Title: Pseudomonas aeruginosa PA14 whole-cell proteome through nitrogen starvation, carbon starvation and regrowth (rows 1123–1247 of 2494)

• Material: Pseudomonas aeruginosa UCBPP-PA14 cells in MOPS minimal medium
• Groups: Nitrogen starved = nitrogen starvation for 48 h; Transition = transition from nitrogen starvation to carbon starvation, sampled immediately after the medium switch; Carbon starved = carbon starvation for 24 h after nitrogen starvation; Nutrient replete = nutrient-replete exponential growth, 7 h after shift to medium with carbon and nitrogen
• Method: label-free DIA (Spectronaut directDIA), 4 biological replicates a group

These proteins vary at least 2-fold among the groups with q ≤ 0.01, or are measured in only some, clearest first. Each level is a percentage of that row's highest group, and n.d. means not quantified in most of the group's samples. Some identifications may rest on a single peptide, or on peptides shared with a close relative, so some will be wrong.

phaG (Uncharacterized protein): Nitrogen starved = 92, Transition = 85, Carbon starved = 100, Nutrient replete = 24; PA14_63410 (Methyltransf_11 domain-containing protein): Nitrogen starved = 26, Transition = 29, Carbon starved = 30, Nutrient replete = 100; PA14_38140 (Putative glutamine synthetase): Nitrogen starved = 40, Transition = 100, Carbon starved = 97, Nutrient replete = 30; PA14_67540 (Methyltransf_25 domain-containing protein): Nitrogen starved = 100, Transition = 77, Carbon starved = 61, Nutrient replete = 25; PA14_36605 (Probable glycosyl hydrolase): Nitrogen starved = 100, Transition = 82, Carbon starved = 93, Nutrient replete = 20; yciO (Putative SUA5/yciO/yrdC family:Sua5/YciO/YrdC/YwlC protein family): Nitrogen starved = 100, Transition = 93, Carbon starved = 96, Nutrient replete = 30; PA14_27170 (Uncharacterized protein): Nitrogen starved = 4, Transition = 36, Carbon starved = n.d., Nutrient replete = 100; wapQ (Putative heptose kinase WapQ): Nitrogen starved = 38, Transition = 38, Carbon starved = 33, Nutrient replete = 100; cysA (Sulfate transport protein CysA): Nitrogen starved = 29, Transition = 32, Carbon starved = 29, Nutrient replete = 100.
PA14_22270 (Possible recombinase): Nitrogen starved = 33, Transition = 30, Carbon starved = 30, Nutrient replete = 100; hitB (Putative iron ABC transporter, permease protein): Nitrogen starved = 21, Transition = 19, Carbon starved = 21, Nutrient replete = 100; bfrG (Putative outer membrane ferric siderophore receptor): Nitrogen starved = 88, Transition = 100, Carbon starved = 96, Nutrient replete = 15; dppA1 (Di/tripeptide-binding protein 1): Nitrogen starved = 72, Transition = 89, Carbon starved = 100, Nutrient replete = 26; PA14_72930 (Tim44 domain-containing protein): Nitrogen starved = 19, Transition = 36, Carbon starved = 23, Nutrient replete = 100; PA14_36350 (Clp protease): Nitrogen starved = 100, Transition = 75, Carbon starved = 54, Nutrient replete = 9; lasR (Transcriptional regulator LasR): Nitrogen starved = 100, Transition = 69, Carbon starved = 29, Nutrient replete = 81; flgL (Flagellar hook-associated protein type 3 FlgL): Nitrogen starved = 66, Transition = 46, Carbon starved = 22, Nutrient replete = 100; PA14_28830 (ATP-binding protein): Nitrogen starved = 43, Transition = 37, Carbon starved = 30, Nutrient replete = 100.
phuR (Putative haem/haemoglobin uptake outer membrane receptor PhuR): Nitrogen starved = 27, Transition = 22, Carbon starved = 24, Nutrient replete = 100; PA14_38050 (Uncharacterized protein): Nitrogen starved = 98, Transition = 100, Carbon starved = 20, Nutrient replete = 14; PA14_04220 (Putative binding protein component of ABC transporter): Nitrogen starved = 32, Transition = 72, Carbon starved = 100, Nutrient replete = 19; PA14_31530 (Putative acyl-CoA thiolase): Nitrogen starved = 77, Transition = 64, Carbon starved = 100, Nutrient replete = 28; PA14_18590 (UPF0246 protein PA14_18590): Nitrogen starved = 22, Transition = 25, Carbon starved = 26, Nutrient replete = 100; recQ (DNA helicase): Nitrogen starved = 22, Transition = 29, Carbon starved = 11, Nutrient replete = 100; PA14_39660 (Methyltransf_25 domain-containing protein): Nitrogen starved = 94, Transition = 82, Carbon starved = 100, Nutrient replete = 20; eco (Ecotin): Nitrogen starved = 85, Transition = 96, Carbon starved = 100, Nutrient replete = 29; cmoB (tRNA U34 carboxymethyltransferase): Nitrogen starved = 22, Transition = 27, Carbon starved = 35, Nutrient replete = 100.
PA14_44130 (Putative exonuclease): Nitrogen starved = 87, Transition = 76, Carbon starved = 100, Nutrient replete = 19; PA14_45930 (EAL domain-containing protein): Nitrogen starved = 95, Transition = 85, Carbon starved = 100, Nutrient replete = 33; cysM (Cysteine synthase): Nitrogen starved = 30, Transition = 37, Carbon starved = 41, Nutrient replete = 100; cyoA (Ubiquinol oxidase subunit 2): Nitrogen starved = 30, Transition = 19, Carbon starved = 13, Nutrient replete = 100; trpR (Putative transcriptional regulator): Nitrogen starved = 46, Transition = 46, Carbon starved = 27, Nutrient replete = 100; PA14_06460 (Putative hydrolase): Nitrogen starved = 93, Transition = 88, Carbon starved = 100, Nutrient replete = 30; PA14_43610 (Putative AMP-binding protein): Nitrogen starved = 25, Transition = 100, Carbon starved = 17, Nutrient replete = 18; PA14_00820 (Gly-zipper_Omp domain-containing protein): Nitrogen starved = 60, Transition = 46, Carbon starved = 24, Nutrient replete = 100; tsf (Elongation factor Ts): Nitrogen starved = 30, Transition = 34, Carbon starved = 36, Nutrient replete = 100.
fabA (3-hydroxydecanoyl-[acyl-carrier-protein] dehydratase): Nitrogen starved = 32, Transition = 31, Carbon starved = 34, Nutrient replete = 100; PA14_37520 (Uncharacterized protein): Nitrogen starved = 100, Transition = 65, Carbon starved = 17, Nutrient replete = 10; PA14_24140 (Putative transcriptional regulator, AraC family): Nitrogen starved = 26, Transition = 25, Carbon starved = 24, Nutrient replete = 100; PA14_06930 (Putative glutamine amidotransferase): Nitrogen starved = 77, Transition = 100, Carbon starved = 98, Nutrient replete = 21; PA14_17570 (Putative metallo-beta-lactamase superfamily protein): Nitrogen starved = 90, Transition = 87, Carbon starved = 100, Nutrient replete = 33; PA14_07140 (Uncharacterized protein): Nitrogen starved = 40, Transition = 42, Carbon starved = 20, Nutrient replete = 100; PA14_22740 (Putative periplasmic inhibitor/zinc-resistance associated protein): Nitrogen starved = 94, Transition = 100, Carbon starved = 71, Nutrient replete = 25; qor (Quinone oxidoreductase): Nitrogen starved = 94, Transition = 94, Carbon starved = 100, Nutrient replete = 39; gbcA (Glycine betaine monooxygenase oxygenase subunit): Nitrogen starved = 100, Transition = 41, Carbon starved = 13, Nutrient replete = 5.
cysK (Cysteine synthase): Nitrogen starved = 84, Transition = 86, Carbon starved = 100, Nutrient replete = 37; PA14_19960 (DUF2790 domain-containing protein): Nitrogen starved = 26, Transition = 24, Carbon starved = 9, Nutrient replete = 100; chpC (Putative chemotaxis protein methyltransferase CheR): Nitrogen starved = 38, Transition = 43, Carbon starved = 34, Nutrient replete = 100; algF (Alginate biosynthesis protein AlgF): Nitrogen starved = 21, Transition = 18, Carbon starved = n.d., Nutrient replete = 100; PA14_61600 (Renalase): Nitrogen starved = 67, Transition = 57, Carbon starved = 100, Nutrient replete = 31; cspD (Cold shock-like protein CspD): Nitrogen starved = 59, Transition = 100, Carbon starved = 47, Nutrient replete = 21; grx (Glutaredoxin): Nitrogen starved = 30, Transition = 28, Carbon starved = 18, Nutrient replete = 100; PA14_35270 (Putative cytochrome c): Nitrogen starved = 100, Transition = 80, Carbon starved = 73, Nutrient replete = 24; PA14_60790 (Putative ABC transporter, ATP-binding protein): Nitrogen starved = 40, Transition = 41, Carbon starved = 18, Nutrient replete = 100.
ssuF (Putative molybdopterin-binding protein): Nitrogen starved = 100, Transition = 96, Carbon starved = 67, Nutrient replete = 12; PA14_45170 (Putative oxidoreductase): Nitrogen starved = 8, Transition = 22, Carbon starved = 11, Nutrient replete = 100; coq7 (3-demethoxyubiquinol 3-hydroxylase): Nitrogen starved = 100, Transition = 84, Carbon starved = 73, Nutrient replete = 30; PA14_03630 (Putative transcriptional regulator, ArsR family): Nitrogen starved = 99, Transition = 94, Carbon starved = 100, Nutrient replete = 21; PA14_21010 (Putative FAD-dependent monooxygenase): Nitrogen starved = 100, Transition = 81, Carbon starved = 8, Nutrient replete = 10; PA14_20900 (Putative MFS transporter): Nitrogen starved = 100, Transition = 96, Carbon starved = 93, Nutrient replete = 27; trxB2 (Thioredoxin reductase): Nitrogen starved = 6, Transition = 8, Carbon starved = 22, Nutrient replete = 100; PA14_04210 (Putative amino acid transporter): Nitrogen starved = 14, Transition = 83, Carbon starved = 46, Nutrient replete = 100; PA14_45710 (TPM_phosphatase domain-containing protein): Nitrogen starved = 24, Transition = 22, Carbon starved = 13, Nutrient replete = 100.
ileS (Isoleucine--tRNA ligase): Nitrogen starved = 43, Transition = 40, Carbon starved = 40, Nutrient replete = 100; pstS (Phosphate-binding protein PstS): Nitrogen starved = 94, Transition = 93, Carbon starved = 100, Nutrient replete = 32; ygfF (Putative short-chain dehydrogenase): Nitrogen starved = 95, Transition = 88, Carbon starved = 100, Nutrient replete = 36; yieG (Putative transporter): Nitrogen starved = n.d., Transition = 3, Carbon starved = 14, Nutrient replete = 100; fabB (3-oxoacyl-[acyl-carrier-protein] synthase 1): Nitrogen starved = 38, Transition = 33, Carbon starved = 37, Nutrient replete = 100; thyA (Thymidylate synthase): Nitrogen starved = 36, Transition = 41, Carbon starved = 28, Nutrient replete = 100; nqrF (Na(+)-translocating NADH-quinone reductase subunit F): Nitrogen starved = 26, Transition = 31, Carbon starved = 26, Nutrient replete = 100; cyp23 (Cytochrome P450): Nitrogen starved = 100, Transition = 90, Carbon starved = 65, Nutrient replete = 16; cadA (Putative metal-transporting P-type ATPase): Nitrogen starved = 51, Transition = 42, Carbon starved = 31, Nutrient replete = 100.
PA14_25820 (Putative lipoprotein): Nitrogen starved = 100, Transition = 90, Carbon starved = 92, Nutrient replete = 29; PA14_65860 (Histidine kinase): Nitrogen starved = 9, Transition = 19, Carbon starved = n.d., Nutrient replete = 100; PA14_35800 (Three-Cys-motif partner protein TcmP): Nitrogen starved = 100, Transition = 82, Carbon starved = 27, Nutrient replete = 90; PA14_30440 (Putative enzyme): Nitrogen starved = 89, Transition = 92, Carbon starved = 25, Nutrient replete = 100; dapE (Succinyl-diaminopimelate desuccinylase): Nitrogen starved = 33, Transition = 36, Carbon starved = 33, Nutrient replete = 100; PA14_59190 (Uncharacterized protein): Nitrogen starved = 47, Transition = 76, Carbon starved = 13, Nutrient replete = 100; azoR (FMN dependent NADH:quinone oxidoreductase): Nitrogen starved = 7, Transition = 5, Carbon starved = n.d., Nutrient replete = 100; PA14_50900 (UPF0225 protein PA14_50900): Nitrogen starved = 100, Transition = 90, Carbon starved = 91, Nutrient replete = 31; PA14_44170 (Multifunctional fatty acid oxidation complex subunit alpha): Nitrogen starved = 63, Transition = 47, Carbon starved = 18, Nutrient replete = 100.
PA14_71570 (Putative glucose-6-phosphate 1-epimerase): Nitrogen starved = 87, Transition = 82, Carbon starved = 100, Nutrient replete = 31; PA14_04270 (Putative transcriptional regulator): Nitrogen starved = 81, Transition = 84, Carbon starved = 100, Nutrient replete = 30; secB (Protein-export protein SecB): Nitrogen starved = 18, Transition = 18, Carbon starved = 22, Nutrient replete = 100; PA14_19410 (Polyphosphate kinase-2-related domain-containing protein): Nitrogen starved = 100, Transition = 92, Carbon starved = 93, Nutrient replete = 36; uvrD (DNA helicase): Nitrogen starved = 33, Transition = 30, Carbon starved = 26, Nutrient replete = 100; PA14_50740 (Rick_17kDa_Anti domain-containing protein): Nitrogen starved = 99, Transition = 93, Carbon starved = 100, Nutrient replete = 34; mutL (DNA mismatch repair protein MutL): Nitrogen starved = 23, Transition = 29, Carbon starved = 31, Nutrient replete = 100; PA14_03730 (Putative fatty acid desaturase): Nitrogen starved = 15, Transition = 39, Carbon starved = 6, Nutrient replete = 100; spuD (Putrescine-binding periplasmic protein SpuD): Nitrogen starved = 92, Transition = 98, Carbon starved = 100, Nutrient replete = 35.
nuh (Nonspecific ribonucleoside hydrolase): Nitrogen starved = 100, Transition = 90, Carbon starved = 95, Nutrient replete = 33; PA14_61350 (CPXCG motif-containing cysteine-rich protein): Nitrogen starved = 23, Transition = 44, Carbon starved = 100, Nutrient replete = 3; PA14_14480 (Putative transcriptional regulator): Nitrogen starved = 100, Transition = 85, Carbon starved = 55, Nutrient replete = 11; mexI (Probable RND efflux transporter): Nitrogen starved = 100, Transition = 71, Carbon starved = 45, Nutrient replete = 20; mxaA (Putative non-ribosomal peptide synthetase): Nitrogen starved = 100, Transition = 97, Carbon starved = 21, Nutrient replete = 66; tpm (Thiopurine S-methyltransferase): Nitrogen starved = 24, Transition = 25, Carbon starved = 23, Nutrient replete = 100; PA14_24260 (DUF2797 domain-containing protein): Nitrogen starved = 50, Transition = 45, Carbon starved = 27, Nutrient replete = 100; ybcI (Putative membrane-bound metal-dependent hydrolase): Nitrogen starved = 13, Transition = 13, Carbon starved = 15, Nutrient replete = 100; PA14_01860 (Putative transmembrane sensor): Nitrogen starved = 23, Transition = 16, Carbon starved = 15, Nutrient replete = 100.
PA14_26970 (Putative two-component response regulator): Nitrogen starved = 100, Transition = 90, Carbon starved = 72, Nutrient replete = 18; fruA (Phosphotransferase system, fructose-specific IIBC component): Nitrogen starved = 89, Transition = 100, Carbon starved = 79, Nutrient replete = 17; gmd (GDP-mannose 4,6-dehydratase): Nitrogen starved = 27, Transition = 66, Carbon starved = 75, Nutrient replete = 100; miaE (Putative tRNA-(Ms(2)io(6)a)-hydroxylase): Nitrogen starved = 33, Transition = 34, Carbon starved = 29, Nutrient replete = 100; aph (Aminoglycoside 3'-phosphotransferase): Nitrogen starved = 16, Transition = 35, Carbon starved = 43, Nutrient replete = 100; plsY (Glycerol-3-phosphate acyltransferase): Nitrogen starved = 72, Transition = 79, Carbon starved = 100, Nutrient replete = 19; mtnA (Methylthioribose-1-phosphate isomerase): Nitrogen starved = 31, Transition = 30, Carbon starved = 32, Nutrient replete = 100; PA14_06280 (Uncharacterized protein): Nitrogen starved = 62, Transition = 71, Carbon starved = 14, Nutrient replete = 100; PA14_31610 (Putative membrane protein, TerC family): Nitrogen starved = 77, Transition = 100, Carbon starved = 92, Nutrient replete = 15.
cmoA (Carboxy-S-adenosyl-L-methionine synthase): Nitrogen starved = 27, Transition = 31, Carbon starved = 38, Nutrient replete = 100; hutI (Imidazolonepropionase): Nitrogen starved = 84, Transition = 81, Carbon starved = 100, Nutrient replete = 25; PA14_33430 (Putative pirin-related protein): Nitrogen starved = 5, Transition = 20, Carbon starved = 100, Nutrient replete = 5; pnp (Polyribonucleotide nucleotidyltransferase): Nitrogen starved = 37, Transition = 39, Carbon starved = 40, Nutrient replete = 100; PA14_16580 (Flavohemoglobin expression-modulating QEGLA motif protein): Nitrogen starved = 100, Transition = 89, Carbon starved = 97, Nutrient replete = 35; PA14_65010 (Cytokinin riboside 5'-monophosphate phosphoribohydrolase): Nitrogen starved = 31, Transition = 28, Carbon starved = 30, Nutrient replete = 100; PA14_61890 (Protein TonB): Nitrogen starved = 27, Transition = 38, Carbon starved = 34, Nutrient replete = 100; pobR (Putative transcriptional regulator): Nitrogen starved = 100, Transition = 68, Carbon starved = 11, Nutrient replete = 96; argH (Argininosuccinate lyase): Nitrogen starved = 22, Transition = 31, Carbon starved = 29, Nutrient replete = 100.
PA14_12900 (Histone-like protein HU form N): Nitrogen starved = 100, Transition = 79, Carbon starved = 84, Nutrient replete = 20; PA14_48970 (Helix destabilizing protein of bacteriophage Pf1): Nitrogen starved = 12, Transition = 14, Carbon starved = 13, Nutrient replete = 100; PA14_70120 (Putative MFS transporter): Nitrogen starved = 100, Transition = 85, Carbon starved = 65, Nutrient replete = 10; PA14_72130 (CENP-V/GFA domain-containing protein): Nitrogen starved = 96, Transition = 94, Carbon starved = 100, Nutrient replete = 24; fabV (Enoyl-[acyl-carrier-protein] reductase [NADH]): Nitrogen starved = 35, Transition = 37, Carbon starved = 39, Nutrient replete = 100; leuB (3-isopropylmalate dehydrogenase): Nitrogen starved = 36, Transition = 39, Carbon starved = 45, Nutrient replete = 100; dctA1 (C4-dicarboxylate transport protein 1): Nitrogen starved = n.d., Transition = 12, Carbon starved = n.d., Nutrient replete = 100; PA14_71230 (Nuclear transport factor 2 family protein): Nitrogen starved = 100, Transition = 69, Carbon starved = 91, Nutrient replete = 20.